# Proteins of human vitreous humor in proliferative diabetic retinopathy, age-related macular degeneration and idiopathic epiretinal membrane

Vitreous humor was aspirated at the start of pars plana vitrectomy from patients with proliferative diabetic retinopathy, age-related macular degeneration (mostly the dry form), or idiopathic epiretinal membrane. The membrane cases serve as the comparison group. The most abundant plasma-derived proteins were removed with an immunodepletion column before analysis. In proliferative diabetic retinopathy, new fragile vessels grow at the retinal surface and the blood–retinal barrier breaks down, so plasma components can enter the vitreous.

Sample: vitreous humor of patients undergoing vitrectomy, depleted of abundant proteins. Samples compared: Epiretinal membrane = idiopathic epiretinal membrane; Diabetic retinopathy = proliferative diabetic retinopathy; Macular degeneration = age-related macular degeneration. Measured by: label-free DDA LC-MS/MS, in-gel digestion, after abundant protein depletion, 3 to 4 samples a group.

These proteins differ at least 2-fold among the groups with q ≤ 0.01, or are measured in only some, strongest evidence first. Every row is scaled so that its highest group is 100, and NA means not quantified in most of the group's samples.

- CST3	Epiretinal membrane = 93, Diabetic retinopathy = 13, Macular degeneration = 100
- APCS	Epiretinal membrane = 21, Diabetic retinopathy = 100, Macular degeneration = 30
- APLP2	Epiretinal membrane = 83, Diabetic retinopathy = 26, Macular degeneration = 100
- CRTAC1	Epiretinal membrane = 75, Diabetic retinopathy = 29, Macular degeneration = 100
- RS1	Epiretinal membrane = 67, Diabetic retinopathy = 27, Macular degeneration = 100
- SERPINI1	Epiretinal membrane = 100, Diabetic retinopathy = 30, Macular degeneration = 94
- CLSTN1	Epiretinal membrane = 80, Diabetic retinopathy = 32, Macular degeneration = 100
- KLKB1	Epiretinal membrane = 38, Diabetic retinopathy = 100, Macular degeneration = 29
- CPE	Epiretinal membrane = 100, Diabetic retinopathy = 31, Macular degeneration = 86
- SPON1	Epiretinal membrane = 81, Diabetic retinopathy = 35, Macular degeneration = 100
- APP	Epiretinal membrane = 97, Diabetic retinopathy = 38, Macular degeneration = 100
- CFH	Epiretinal membrane = 48, Diabetic retinopathy = 100, Macular degeneration = 39
- B4GAT1	Epiretinal membrane = 94, Diabetic retinopathy = 47, Macular degeneration = 100

Several plasma proteins peak in proliferative diabetic retinopathy: serum amyloid P component, plasma kallikrein and complement factor H. In contrast, proteins made by the retina and its neurons stay high in the macular degeneration and epiretinal membrane groups and are much lower in diabetic retinopathy; these include cystatin C, amyloid-beta precursor protein and its relative APLP2, retinoschisin, neuroserpin, calsyntenin-1 and carboxypeptidase E. Because vitreous in proliferative diabetic retinopathy often contains leaked plasma or blood from haemorrhage, part of this pattern may reflect plasma dilution of vitreous-native proteins rather than reduced retinal production.